Title: Mouse spinal cord microglia and infiltrating macrophages across the stages of EAE [1-94 of 3788]

Experimental autoimmune encephalomyelitis (EAE) is an induced autoimmune attack on the central nervous system and a standard mouse model of multiple sclerosis. Cells were sorted by FACS from the spinal cords of tdTomato reporter mice, which let resident microglia be separated from macrophages recruited from the blood. Microglia were collected from healthy mice and at disease onset, peak and the chronic phase. Macrophages, which are scarce in the healthy spinal cord, were collected at peak and in the chronic phase.

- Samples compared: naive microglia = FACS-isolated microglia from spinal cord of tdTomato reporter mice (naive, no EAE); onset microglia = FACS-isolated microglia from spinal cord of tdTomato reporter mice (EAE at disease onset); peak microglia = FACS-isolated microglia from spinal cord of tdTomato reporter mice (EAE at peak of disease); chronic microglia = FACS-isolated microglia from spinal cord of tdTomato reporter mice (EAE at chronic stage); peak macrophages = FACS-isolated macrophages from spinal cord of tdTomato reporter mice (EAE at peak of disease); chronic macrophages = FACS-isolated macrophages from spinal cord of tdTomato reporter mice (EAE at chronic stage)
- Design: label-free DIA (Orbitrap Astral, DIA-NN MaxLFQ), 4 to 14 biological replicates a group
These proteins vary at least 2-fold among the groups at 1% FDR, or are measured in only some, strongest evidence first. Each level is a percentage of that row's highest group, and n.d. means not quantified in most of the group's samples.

P2ry12 (P2Y purinoceptor 12): naive microglia = 100, onset microglia = 79, peak microglia = 28, chronic microglia = 34, peak macrophages = <1, chronic macrophages = <1; Crybb1 (Beta-crystallin B1): naive microglia = 91, onset microglia = 100, peak microglia = 38, chronic microglia = 38, peak macrophages = <1, chronic macrophages = <1; Plac8 (Placenta-specific gene 8 protein): naive microglia = <1, onset microglia = n.d., peak microglia = 10, chronic microglia = 2, peak macrophages = 100, chronic macrophages = 91; Ptgs1 (Prostaglandin G/H synthase 1): naive microglia = 100, onset microglia = 95, peak microglia = 39, chronic microglia = 47, peak macrophages = 3, chronic macrophages = 3; S100a4 (Protein S100-A4): naive microglia = 3, onset microglia = 3, peak microglia = 5, chronic microglia = 2, peak macrophages = 88, chronic macrophages = 100; Tubb2b (Tubulin beta-2B chain): naive microglia = 100, onset microglia = 78, peak microglia = 25, chronic microglia = 19, peak macrophages = <1, chronic macrophages = 1; Hpgds (Hematopoietic prostaglandin D synthase): naive microglia = 86, onset microglia = 100, peak microglia = 47, chronic microglia = 41, peak macrophages = 2, chronic macrophages = 4; Phyhd1 (Phytanoyl-CoA dioxygenase domain-containing protein 1): naive microglia = 67, onset microglia = 87, peak microglia = 58, chronic microglia = 100, peak macrophages = 3, chronic macrophages = 5; Ctsf (Cathepsin F): naive microglia = 100, onset microglia = 78, peak microglia = 32, chronic microglia = 83, peak macrophages = 2, chronic macrophages = 5; Ldhb (L-lactate dehydrogenase B chain): naive microglia = 100, onset microglia = 91, peak microglia = 50, chronic microglia = 73, peak macrophages = 4, chronic macrophages = 4; Anxa1 (Annexin A1): naive microglia = 2, onset microglia = 2, peak microglia = 8, chronic microglia = 2, peak macrophages = 95, chronic macrophages = 100; H2-Ab1 (H-2 class II histocompatibility antigen, A beta chain): naive microglia = 4, onset microglia = 3, peak microglia = 14, chronic microglia = 8, peak macrophages = 48, chronic macrophages = 100; Pecr (Peroxisomal trans-2-enoyl-CoA reductase): naive microglia = 100, onset microglia = 100, peak microglia = 61, chronic microglia = 76, peak macrophages = 6, chronic macrophages = 9; Rgs10 (Regulator of G-protein signaling 10): naive microglia = 100, onset microglia = 86, peak microglia = 36, chronic microglia = 57, peak macrophages = 7, chronic macrophages = 6; Dpp4 (Dipeptidyl peptidase 4): naive microglia = 4, onset microglia = 4, peak microglia = 6, chronic microglia = 4, peak macrophages = 37, chronic macrophages = 100; Emb (Embigin): naive microglia = 5, onset microglia = 5, peak microglia = 13, chronic microglia = 5, peak macrophages = 100, chronic macrophages = 70; Flna (Filamin-A): naive microglia = 6, onset microglia = 5, peak microglia = 11, chronic microglia = 4, peak macrophages = 94, chronic macrophages = 100; Cenpv (Centromere protein V): naive microglia = 85, onset microglia = 100, peak microglia = 14, chronic microglia = 21, peak macrophages = 6, chronic macrophages = 4.
Clec10a (C-type lectin domain family 10 member A): naive microglia = 7, onset microglia = 5, peak microglia = 2, chronic microglia = 2, peak macrophages = 11, chronic macrophages = 100; Vim (Vimentin): naive microglia = 4, onset microglia = 3, peak microglia = 10, chronic microglia = 8, peak macrophages = 66, chronic macrophages = 100; Ak1 (Adenylate kinase isoenzyme 1): naive microglia = 87, onset microglia = 86, peak microglia = 67, chronic microglia = 100, peak macrophages = 3, chronic macrophages = 5; Tmem119 (Transmembrane protein 119): naive microglia = 100, onset microglia = 77, peak microglia = 38, chronic microglia = 57, peak macrophages = 3, chronic macrophages = 4; Anpep (Aminopeptidase N): naive microglia = 4, onset microglia = 5, peak microglia = 16, chronic microglia = 6, peak macrophages = 84, chronic macrophages = 100; Serpinb1a (Leukocyte elastase inhibitor A): naive microglia = 4, onset microglia = 4, peak microglia = 11, chronic microglia = 5, peak macrophages = 100, chronic macrophages = 81; Anxa2 (Annexin A2): naive microglia = 5, onset microglia = 5, peak microglia = 12, chronic microglia = 5, peak macrophages = 79, chronic macrophages = 100; Abhd12 (Lysophosphatidylserine lipase ABHD12): naive microglia = 99, onset microglia = 100, peak microglia = 69, chronic microglia = 84, peak macrophages = 9, chronic macrophages = 12; Cyba (Cytochrome b-245 light chain): naive microglia = 5, onset microglia = 4, peak microglia = 22, chronic microglia = 15, peak macrophages = 100, chronic macrophages = 54; H2-DMa (Class II histocompatibility antigen, M alpha chain): naive microglia = 5, onset microglia = 4, peak microglia = 18, chronic microglia = 9, peak macrophages = 55, chronic macrophages = 100; Npl (N-acetylneuraminate lyase): naive microglia = 69, onset microglia = 82, peak microglia = 82, chronic microglia = 100, peak macrophages = 9, chronic macrophages = 9; Iqgap1 (Ras GTPase-activating-like protein IQGAP1): naive microglia = 5, onset microglia = 6, peak microglia = 15, chronic microglia = 9, peak macrophages = 84, chronic macrophages = 100; Gsn (Gelsolin): naive microglia = 7, onset microglia = 6, peak microglia = 7, chronic microglia = 7, peak macrophages = 52, chronic macrophages = 100; Gda (Guanine deaminase): naive microglia = 3, onset microglia = 3, peak microglia = 11, chronic microglia = 3, peak macrophages = 100, chronic macrophages = 54; Itga4 (Integrin alpha-4): naive microglia = 7, onset microglia = 8, peak microglia = 12, chronic microglia = 6, peak macrophages = 70, chronic macrophages = 100; Cybb (NADPH oxidase 2): naive microglia = 5, onset microglia = 5, peak microglia = 26, chronic microglia = 17, peak macrophages = 84, chronic macrophages = 100; Ezr (Ezrin): naive microglia = 8, onset microglia = 7, peak microglia = 14, chronic microglia = 9, peak macrophages = 86, chronic macrophages = 100; Mndal (Myeloid cell nuclear differentiation antigen-like protein): naive microglia = 9, onset microglia = 9, peak microglia = 45, chronic microglia = 38, peak macrophages = 100, chronic macrophages = 99.
Map4k1 (Mitogen-activated protein kinase kinase kinase kinase 1): naive microglia = 6, onset microglia = 7, peak microglia = 16, chronic microglia = 11, peak macrophages = 52, chronic macrophages = 100; Neu4 (Sialidase-4): naive microglia = 100, onset microglia = 92, peak microglia = 14, chronic microglia = 17, peak macrophages = 1, chronic macrophages = n.d.; H2-Eb1 (H-2 class II histocompatibility antigen, E-B beta chain): naive microglia = 7, onset microglia = 4, peak microglia = 30, chronic microglia = 23, peak macrophages = 83, chronic macrophages = 100; Gmpr (GMP reductase 1): naive microglia = 97, onset microglia = 100, peak microglia = 48, chronic microglia = 76, peak macrophages = 8, chronic macrophages = 11; Plbd1 (Phospholipase B-like 1): naive microglia = 5, onset microglia = 6, peak microglia = 15, chronic microglia = 20, peak macrophages = 68, chronic macrophages = 100; Iqgap2 (Ras GTPase-activating-like protein IQGAP2): naive microglia = 7, onset microglia = 6, peak microglia = 9, chronic microglia = 6, peak macrophages = 76, chronic macrophages = 100; Fgr (Tyrosine-protein kinase Fgr): naive microglia = 7, onset microglia = 6, peak microglia = 18, chronic microglia = 17, peak macrophages = 96, chronic macrophages = 100; P2ry13 (P2Y purinoceptor 13): naive microglia = 100, onset microglia = 87, peak microglia = 47, chronic microglia = 76, peak macrophages = 8, chronic macrophages = 5; Gpld1 (Phosphatidylinositol-glycan-specific phospholipase D): naive microglia = 100, onset microglia = 94, peak microglia = 31, chronic microglia = 27, peak macrophages = 10, chronic macrophages = 7; Rab6b (Ras-related protein Rab-6B): naive microglia = 100, onset microglia = 92, peak microglia = 24, chronic microglia = 40, peak macrophages = 3, chronic macrophages = 7; Kynu (Kynureninase): naive microglia = 8, onset microglia = 8, peak microglia = 7, chronic microglia = 10, peak macrophages = 57, chronic macrophages = 100; Cnn2 (Calponin-2): naive microglia = 12, onset microglia = 13, peak microglia = 13, chronic microglia = 7, peak macrophages = 100, chronic macrophages = 89; Ifi203 (Interferon-activable protein 203): naive microglia = 8, onset microglia = 8, peak microglia = 12, chronic microglia = 7, peak macrophages = 90, chronic macrophages = 100; Sec14l2 (SEC14-like protein 2): naive microglia = 82, onset microglia = 89, peak microglia = 61, chronic microglia = 100, peak macrophages = 4, chronic macrophages = 14; S100a10 (Protein S100-A10): naive microglia = n.d., onset microglia = 2, peak microglia = 8, chronic microglia = 2, peak macrophages = 100, chronic macrophages = 36; Cryl1 (Lambda-crystallin homolog): naive microglia = 100, onset microglia = 85, peak microglia = 25, chronic microglia = 38, peak macrophages = 8, chronic macrophages = 8; Cst3 (Cystatin-C): naive microglia = 100, onset microglia = 70, peak microglia = 26, chronic microglia = 37, peak macrophages = 11, chronic macrophages = 8; Ass1 (Argininosuccinate synthase): naive microglia = 3, onset microglia = 4, peak microglia = 13, chronic microglia = 9, peak macrophages = 100, chronic macrophages = 89.
Glipr2 (Golgi-associated plant pathogenesis-related protein 1): naive microglia = 9, onset microglia = 11, peak microglia = 12, chronic microglia = 5, peak macrophages = 100, chronic macrophages = 57; Epdr1 (Mammalian ependymin-related protein 1): naive microglia = 100, onset microglia = 44, peak microglia = 12, chronic microglia = 13, peak macrophages = 3, chronic macrophages = 4; Pfkp (ATP-dependent 6-phosphofructokinase, platelet type): naive microglia = 10, onset microglia = 10, peak microglia = 18, chronic microglia = 14, peak macrophages = 86, chronic macrophages = 100; Itgax (Integrin alpha-X): naive microglia = 6, onset microglia = 5, peak microglia = 15, chronic microglia = 41, peak macrophages = 50, chronic macrophages = 100; Spn (Leukosialin): naive microglia = n.d., onset microglia = n.d., peak microglia = 10, chronic microglia = 4, peak macrophages = 100, chronic macrophages = 93; Slco2b1 (Solute carrier organic anion transporter family member 2B1): naive microglia = 100, onset microglia = 89, peak microglia = 72, chronic microglia = 77, peak macrophages = 3, chronic macrophages = n.d.; Actn1 (Alpha-actinin-1): naive microglia = 21, onset microglia = 17, peak microglia = 9, chronic microglia = 10, peak macrophages = 58, chronic macrophages = 100; Xrcc5 (X-ray repair cross-complementing protein 5): naive microglia = 76, onset microglia = 100, peak microglia = 29, chronic microglia = 35, peak macrophages = 3, chronic macrophages = 9; Cd81 (CD81 antigen): naive microglia = 100, onset microglia = 95, peak microglia = 64, chronic microglia = 86, peak macrophages = 6, chronic macrophages = 11; Diaph1 (Protein diaphanous homolog 1): naive microglia = 10, onset microglia = 10, peak microglia = 19, chronic microglia = 13, peak macrophages = 100, chronic macrophages = 89; Itpr1 (Inositol 1,4,5-trisphosphate-gated calcium channel ITPR1): naive microglia = 11, onset microglia = 12, peak microglia = 18, chronic microglia = 11, peak macrophages = 88, chronic macrophages = 100; Plec (Plectin): naive microglia = 6, onset microglia = 6, peak microglia = 12, chronic microglia = 7, peak macrophages = 100, chronic macrophages = 97; Ckb (Creatine kinase B-type): naive microglia = 100, onset microglia = 95, peak microglia = 84, chronic microglia = 90, peak macrophages = 9, chronic macrophages = 18; Chdh (Choline dehydrogenase, mitochondrial): naive microglia = 10, onset microglia = 8, peak microglia = 10, chronic microglia = 7, peak macrophages = 88, chronic macrophages = 100; Xrcc6 (X-ray repair cross-complementing protein 6): naive microglia = 83, onset microglia = 100, peak microglia = 28, chronic microglia = 37, peak macrophages = 7, chronic macrophages = 8; Cd74 (H-2 class II histocompatibility antigen gamma chain): naive microglia = 5, onset microglia = 5, peak microglia = 29, chronic microglia = 33, peak macrophages = 100, chronic macrophages = 71; Akr1b8 (Aldose reductase-related protein 2): naive microglia = 96, onset microglia = 100, peak microglia = 53, chronic microglia = 74, peak macrophages = 12, chronic macrophages = 15; H2-DMb1 (Class II histocompatibility antigen, M beta 1 chain): naive microglia = 8, onset microglia = 8, peak microglia = 34, chronic microglia = 15, peak macrophages = 85, chronic macrophages = 100.
Tppp (Tubulin polymerization-promoting protein): naive microglia = 89, onset microglia = 100, peak microglia = 40, chronic microglia = 48, peak macrophages = 5, chronic macrophages = n.d.; Kmo (Kynurenine 3-monooxygenase): naive microglia = n.d., onset microglia = n.d., peak microglia = 4, chronic microglia = n.d., peak macrophages = 31, chronic macrophages = 100; Nbeal2 (Neurobeachin-like protein 2): naive microglia = 14, onset microglia = 14, peak microglia = 22, chronic microglia = 15, peak macrophages = 62, chronic macrophages = 100; Hnmt (Histamine N-methyltransferase): naive microglia = 100, onset microglia = 95, peak microglia = 25, chronic microglia = 29, peak macrophages = 5, chronic macrophages = 10; Napsa (Napsin-A): naive microglia = n.d., onset microglia = n.d., peak microglia = 13, chronic microglia = 6, peak macrophages = 100, chronic macrophages = 73; Impa2 (Inositol monophosphatase 2): naive microglia = 11, onset microglia = 13, peak microglia = 34, chronic microglia = 19, peak macrophages = 83, chronic macrophages = 100; Olfml3 (Olfactomedin-like protein 3): naive microglia = 100, onset microglia = 85, peak microglia = 96, chronic microglia = 58, peak macrophages = 6, chronic macrophages = n.d.; Tnfaip2 (Tumor necrosis factor alpha-induced protein 2): naive microglia = 5, onset microglia = 9, peak microglia = 25, chronic microglia = 13, peak macrophages = 100, chronic macrophages = 54; Samd9l (Sterile alpha motif domain-containing protein 9-like): naive microglia = 12, onset microglia = 12, peak microglia = 22, chronic microglia = 16, peak macrophages = 75, chronic macrophages = 100; Fgf2 (Fibroblast growth factor 2): naive microglia = 97, onset microglia = 100, peak microglia = 18, chronic microglia = 47, peak macrophages = 2, chronic macrophages = n.d.; Cd180 (CD180 antigen): naive microglia = 50, onset microglia = 44, peak microglia = 57, chronic microglia = 100, peak macrophages = 13, chronic macrophages = 17; Arg1 (Arginase-1): naive microglia = 1, onset microglia = 2, peak microglia = 20, chronic microglia = <1, peak macrophages = 100, chronic macrophages = 14; F13a1 (Coagulation factor XIII A chain): naive microglia = 21, onset microglia = 12, peak microglia = 13, chronic microglia = 6, peak macrophages = 96, chronic macrophages = 100; H2-Aa (H-2 class II histocompatibility antigen, A-B alpha chain): naive microglia = 7, onset microglia = 5, peak microglia = 15, chronic microglia = 14, peak macrophages = 67, chronic macrophages = 100; Mgst1 (Microsomal glutathione S-transferase 1): naive microglia = 5, onset microglia = 3, peak microglia = 16, chronic microglia = 12, peak macrophages = 100, chronic macrophages = 60; Arhgap26 (Rho GTPase-activating protein 26): naive microglia = 12, onset microglia = 12, peak microglia = 17, chronic microglia = 7, peak macrophages = 100, chronic macrophages = 90; Slc25a24 (Mitochondrial adenyl nucleotide antiporter SLC25A24): naive microglia = 12, onset microglia = 9, peak microglia = 11, chronic microglia = 9, peak macrophages = 86, chronic macrophages = 100; Esyt1 (Extended synaptotagmin-1): naive microglia = 16, onset microglia = 17, peak microglia = 23, chronic microglia = 17, peak macrophages = 84, chronic macrophages = 100.
Lgals1 (Galectin-1): naive microglia = 5, onset microglia = 5, peak microglia = 11, chronic microglia = 7, peak macrophages = 100, chronic macrophages = 55; Alox15 (Polyunsaturated fatty acid lipoxygenase ALOX15): naive microglia = 4, onset microglia = n.d., peak microglia = 2, chronic microglia = 3, peak macrophages = 6, chronic macrophages = 100; Itprip (Inositol 1,4,5-trisphosphate receptor-interacting protein): naive microglia = 16, onset microglia = 13, peak microglia = 22, chronic microglia = 11, peak macrophages = 100, chronic macrophages = 99; Abhd15 (Protein ABHD15): naive microglia = 100, onset microglia = 87, peak microglia = 59, chronic microglia = 58, peak macrophages = 13, chronic macrophages = 17.

Homeostatic microglial proteins such as P2ry12, Tmem119, Hpgds and Crybb1 are highest in healthy and onset microglia and fall at peak and in the chronic phase, consistent with the loss of the resting microglial state during inflammation. Infiltrating macrophages carry monocyte-lineage and activation proteins such as Plac8, S100a4, annexins A1 and A2, and vimentin. MHC class II chains (H2-Ab1, H2-DMa) and Clec10a are highest in chronic-phase macrophages. Sorted populations can carry small numbers of other immune cells, which matters most for proteins confined to one group.